**Protein levels in mouse H2.35 liver cells infected with murine hepatitis virus and treated with remdesivir, ivermectin or both**

H2.35 is a mouse hepatocyte-derived cell line. Here it was infected with murine hepatitis virus strain A59, a betacoronavirus used as a laboratory stand-in for SARS-CoV-2, and harvested 24 hours later. Infected cells received either the vehicle (0.5% DMSO), a low dose of remdesivir (0.3 µM), ivermectin (6 µM), the two together, or a high dose of remdesivir (10 µM) as a positive control; uninfected vehicle-treated cells serve as the baseline. Remdesivir is a nucleotide analogue that stalls the viral RNA-dependent RNA polymerase, while ivermectin is an antiparasitic drug with reported antiviral activity whose host targets are less well defined.

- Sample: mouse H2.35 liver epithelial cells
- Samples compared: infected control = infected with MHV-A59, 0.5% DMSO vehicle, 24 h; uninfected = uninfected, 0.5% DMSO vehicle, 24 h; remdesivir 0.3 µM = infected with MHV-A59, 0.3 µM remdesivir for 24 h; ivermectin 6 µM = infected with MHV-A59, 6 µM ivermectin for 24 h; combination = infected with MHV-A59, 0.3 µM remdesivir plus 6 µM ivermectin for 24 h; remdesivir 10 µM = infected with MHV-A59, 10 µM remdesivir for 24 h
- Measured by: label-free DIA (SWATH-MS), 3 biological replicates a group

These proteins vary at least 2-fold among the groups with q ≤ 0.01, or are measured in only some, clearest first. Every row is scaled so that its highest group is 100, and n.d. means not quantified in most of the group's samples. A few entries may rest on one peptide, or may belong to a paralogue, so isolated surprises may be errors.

- N [P03416] from Murine coronavirus: infected control = 100, uninfected = n.d., remdesivir 0.3 µM = 48, ivermectin 6 µM = 65, combination = 3, remdesivir 10 µM = <1
- M [P03415] from Murine coronavirus: infected control = 100, uninfected = n.d., remdesivir 0.3 µM = 42, ivermectin 6 µM = 46, combination = <1, remdesivir 10 µM = <1
- S [P11224] from Murine coronavirus: infected control = 100, uninfected = n.d., remdesivir 0.3 µM = 37, ivermectin 6 µM = 59, combination = <1, remdesivir 10 µM = <1
- Mrfap1 [Q9CQL7]: infected control = 4, uninfected = 78, remdesivir 0.3 µM = 17, ivermectin 6 µM = 9, combination = 49, remdesivir 10 µM = 100
- Hmox1 [P14901]: infected control = 9, uninfected = 60, remdesivir 0.3 µM = 20, ivermectin 6 µM = 66, combination = 100, remdesivir 10 µM = 50
- Mt2 [P02798]: infected control = 50, uninfected = 4, remdesivir 0.3 µM = 22, ivermectin 6 µM = 100, combination = 26, remdesivir 10 µM = 8
- Cdt1 [Q8R4E9]: infected control = 8, uninfected = 96, remdesivir 0.3 µM = 26, ivermectin 6 µM = 22, combination = 100, remdesivir 10 µM = 61
- Ifitm3 [Q9CQW9]: infected control = 25, uninfected = 100, remdesivir 0.3 µM = 28, ivermectin 6 µM = 15, combination = 32, remdesivir 10 µM = 77
- Pclaf [Q9CQX4]: infected control = n.d., uninfected = 100, remdesivir 0.3 µM = 17, ivermectin 6 µM = 10, combination = 79, remdesivir 10 µM = 89
- Jun [P05627]: infected control = 100, uninfected = n.d., remdesivir 0.3 µM = 91, ivermectin 6 µM = 44, combination = n.d., remdesivir 10 µM = 5
- Fth1 [P09528]: infected control = 17, uninfected = 14, remdesivir 0.3 µM = 17, ivermectin 6 µM = 91, combination = 100, remdesivir 10 µM = 11
- Cdkn2a [P51480]: infected control = 17, uninfected = 72, remdesivir 0.3 µM = 28, ivermectin 6 µM = 39, combination = 100, remdesivir 10 µM = 80
- Plin2 [P43883]: infected control = 20, uninfected = 100, remdesivir 0.3 µM = 63, ivermectin 6 µM = 17, combination = 39, remdesivir 10 µM = 91
- Mfge8 [P21956]: infected control = 24, uninfected = 58, remdesivir 0.3 µM = 31, ivermectin 6 µM = 88, combination = 100, remdesivir 10 µM = 57
- Epha2 [Q03145]: infected control = 66, uninfected = 37, remdesivir 0.3 µM = 100, ivermectin 6 µM = 43, combination = 26, remdesivir 10 µM = 30
- Mlf2 [Q99KX1]: infected control = 12, uninfected = 100, remdesivir 0.3 µM = 50, ivermectin 6 µM = 26, combination = 76, remdesivir 10 µM = 84
- Limd1 [Q9QXD8]: infected control = 12, uninfected = 100, remdesivir 0.3 µM = 30, ivermectin 6 µM = 18, combination = 73, remdesivir 10 µM = 80
- Ppt1 [O88531]: infected control = 11, uninfected = 45, remdesivir 0.3 µM = 38, ivermectin 6 µM = 47, combination = 100, remdesivir 10 µM = 54
- Col6a1 [Q04857]: infected control = 20, uninfected = 70, remdesivir 0.3 µM = 32, ivermectin 6 µM = 34, combination = 87, remdesivir 10 µM = 100
- Pld3 [O35405]: infected control = 26, uninfected = 84, remdesivir 0.3 µM = 42, ivermectin 6 µM = 39, combination = 76, remdesivir 10 µM = 100
- rep [P0C6X9] from Murine coronavirus: infected control = 100, uninfected = n.d., remdesivir 0.3 µM = 20, ivermectin 6 µM = 69, combination = n.d., remdesivir 10 µM = n.d.
- Lama5 [Q61001]: infected control = 25, uninfected = 82, remdesivir 0.3 µM = 30, ivermectin 6 µM = 49, combination = 100, remdesivir 10 µM = 61
- Atp6ap2 [Q9CYN9]: infected control = 17, uninfected = 71, remdesivir 0.3 µM = 36, ivermectin 6 µM = 56, combination = 77, remdesivir 10 µM = 100
- H2-K1 [P01902]: infected control = 32, uninfected = 93, remdesivir 0.3 µM = 37, ivermectin 6 µM = 53, combination = 100, remdesivir 10 µM = 85
- Ctsl [P06797]: infected control = 19, uninfected = 67, remdesivir 0.3 µM = 20, ivermectin 6 µM = 40, combination = 100, remdesivir 10 µM = 50
- Txndc15 [Q6P6J9]: infected control = 14, uninfected = 56, remdesivir 0.3 µM = 31, ivermectin 6 µM = 31, combination = 100, remdesivir 10 µM = 59
- 5a [P0C5A7] from Murine coronavirus: infected control = 100, uninfected = n.d., remdesivir 0.3 µM = 33, ivermectin 6 µM = 46, combination = n.d., remdesivir 10 µM = n.d.
- Slc38a2 [Q8CFE6]: infected control = 73, uninfected = 100, remdesivir 0.3 µM = 78, ivermectin 6 µM = 33, combination = 28, remdesivir 10 µM = 65
- Lamc1 [F8VQJ3]: infected control = 12, uninfected = 82, remdesivir 0.3 µM = 30, ivermectin 6 µM = 65, combination = 100, remdesivir 10 µM = 77
- Cth [Q8VCN5]: infected control = 57, uninfected = 39, remdesivir 0.3 µM = 45, ivermectin 6 µM = 100, combination = 99, remdesivir 10 µM = 34
- Aldh3b1 [Q80VQ0]: infected control = 46, uninfected = 100, remdesivir 0.3 µM = 60, ivermectin 6 µM = 28, combination = 83, remdesivir 10 µM = 84
- Junb [P09450]: infected control = 71, uninfected = 34, remdesivir 0.3 µM = 100, ivermectin 6 µM = 22, combination = 15, remdesivir 10 µM = 17
- Brd7 [O88665]: infected control = 100, uninfected = 22, remdesivir 0.3 µM = 42, ivermectin 6 µM = 83, combination = 15, remdesivir 10 µM = 18
- Asah1 [Q9WV54]: infected control = 22, uninfected = 25, remdesivir 0.3 µM = 31, ivermectin 6 µM = 100, combination = 94, remdesivir 10 µM = 52
- Yipf3 [Q3UDR8]: infected control = 28, uninfected = 100, remdesivir 0.3 µM = 29, ivermectin 6 µM = 17, combination = 99, remdesivir 10 µM = 75
- Cox20 [Q9D7J4]: infected control = 26, uninfected = 53, remdesivir 0.3 µM = 34, ivermectin 6 µM = 63, combination = 100, remdesivir 10 µM = 56
- Tmem126a [Q9D8Y1]: infected control = 31, uninfected = 69, remdesivir 0.3 µM = 55, ivermectin 6 µM = 82, combination = 100, remdesivir 10 µM = 59
- Lamb2 [Q61292]: infected control = 24, uninfected = 78, remdesivir 0.3 µM = 31, ivermectin 6 µM = 44, combination = 100, remdesivir 10 µM = 84
- Fosl2 [P47930]: infected control = 91, uninfected = 39, remdesivir 0.3 µM = 100, ivermectin 6 µM = 30, combination = 21, remdesivir 10 µM = 19
- Tmem63a [Q91YT8]: infected control = 48, uninfected = 100, remdesivir 0.3 µM = 48, ivermectin 6 µM = 28, combination = 49, remdesivir 10 µM = 71
- Pkn1 [P70268]: infected control = 25, uninfected = 100, remdesivir 0.3 µM = 53, ivermectin 6 µM = 42, combination = 87, remdesivir 10 µM = 91
- Golm1 [Q91XA2]: infected control = 24, uninfected = 83, remdesivir 0.3 µM = 42, ivermectin 6 µM = 56, combination = 100, remdesivir 10 µM = 70
- Stat3 [P42227]: infected control = 17, uninfected = 94, remdesivir 0.3 µM = 34, ivermectin 6 µM = 36, combination = 100, remdesivir 10 µM = 90
- Adam10 [O35598]: infected control = 100, uninfected = 26, remdesivir 0.3 µM = 71, ivermectin 6 µM = 97, combination = 27, remdesivir 10 µM = 30
- B2m [P01887]: infected control = 30, uninfected = 100, remdesivir 0.3 µM = 29, ivermectin 6 µM = 38, combination = 87, remdesivir 10 µM = 66
- Uhrf1 [Q8VDF2]: infected control = 55, uninfected = 94, remdesivir 0.3 µM = 65, ivermectin 6 µM = 45, combination = 77, remdesivir 10 µM = 100
- Glul [P15105]: infected control = 35, uninfected = 81, remdesivir 0.3 µM = 43, ivermectin 6 µM = 61, combination = 100, remdesivir 10 µM = 50
- Gsta3 [P30115]: infected control = 43, uninfected = 51, remdesivir 0.3 µM = 30, ivermectin 6 µM = 59, combination = 100, remdesivir 10 µM = 33
- Racgap1 [Q9WVM1]: infected control = 33, uninfected = 100, remdesivir 0.3 µM = 37, ivermectin 6 µM = 30, combination = 69, remdesivir 10 µM = 78
- Ireb2 [Q811J3]: infected control = 40, uninfected = 86, remdesivir 0.3 µM = 64, ivermectin 6 µM = 28, combination = 35, remdesivir 10 µM = 100
- Ppil2 [Q9D787]: infected control = 34, uninfected = 92, remdesivir 0.3 µM = 46, ivermectin 6 µM = 55, combination = 66, remdesivir 10 µM = 100
- Slc7a5 [Q9Z127]: infected control = 55, uninfected = 56, remdesivir 0.3 µM = 41, ivermectin 6 µM = 100, combination = 97, remdesivir 10 µM = 55
- Timm8b [P62077]: infected control = 42, uninfected = 96, remdesivir 0.3 µM = 78, ivermectin 6 µM = 61, combination = 96, remdesivir 10 µM = 100
- Neu1 [O35657]: infected control = 45, uninfected = 100, remdesivir 0.3 µM = 57, ivermectin 6 µM = 46, combination = 83, remdesivir 10 µM = 88
- Avil [O88398]: infected control = 76, uninfected = 51, remdesivir 0.3 µM = 67, ivermectin 6 µM = 100, combination = 95, remdesivir 10 µM = 36
- Man2b1 [O09159]: infected control = 43, uninfected = 62, remdesivir 0.3 µM = 49, ivermectin 6 µM = 68, combination = 100, remdesivir 10 µM = 61
- Gpt2 [Q8BGT5]: infected control = 46, uninfected = 58, remdesivir 0.3 µM = 49, ivermectin 6 µM = 98, combination = 100, remdesivir 10 µM = 60
- Palld [Q9ET54]: infected control = 76, uninfected = 100, remdesivir 0.3 µM = 90, ivermectin 6 µM = 44, combination = 42, remdesivir 10 µM = 88
- Igf2r [Q07113]: infected control = 47, uninfected = 78, remdesivir 0.3 µM = 62, ivermectin 6 µM = 70, combination = 100, remdesivir 10 µM = 66
- Hexb [P20060]: infected control = 48, uninfected = 73, remdesivir 0.3 µM = 53, ivermectin 6 µM = 66, combination = 100, remdesivir 10 µM = 62
- Pbxip1 [Q3TVI8]: infected control = 45, uninfected = 94, remdesivir 0.3 µM = 61, ivermectin 6 µM = 64, combination = 100, remdesivir 10 µM = 92
- Asns [Q61024]: infected control = 62, uninfected = 48, remdesivir 0.3 µM = 51, ivermectin 6 µM = 100, combination = 78, remdesivir 10 µM = 55
- Gtf2b [P62915]: infected control = 53, uninfected = 86, remdesivir 0.3 µM = 48, ivermectin 6 µM = 58, combination = 92, remdesivir 10 µM = 100
- Naglu [O88325]: infected control = 45, uninfected = 63, remdesivir 0.3 µM = 48, ivermectin 6 µM = 65, combination = 100, remdesivir 10 µM = 55

The viral nucleocapsid, membrane and spike proteins and the replicase polyprotein peak in untreated infected cells, are lower with either low-dose monotherapy, and are nearly or entirely undetected with the combination or high-dose remdesivir, as are all viral proteins in uninfected cells. Several host proteins, such as Cdt1 and Mlf2, are lowest in untreated infected cells and recover where the virus is suppressed, which fits a viral damping of host protein output. Heme oxygenase 1 and ferritin heavy chain are highest in the two ivermectin-containing groups, consistent with an oxidative stress response to that drug.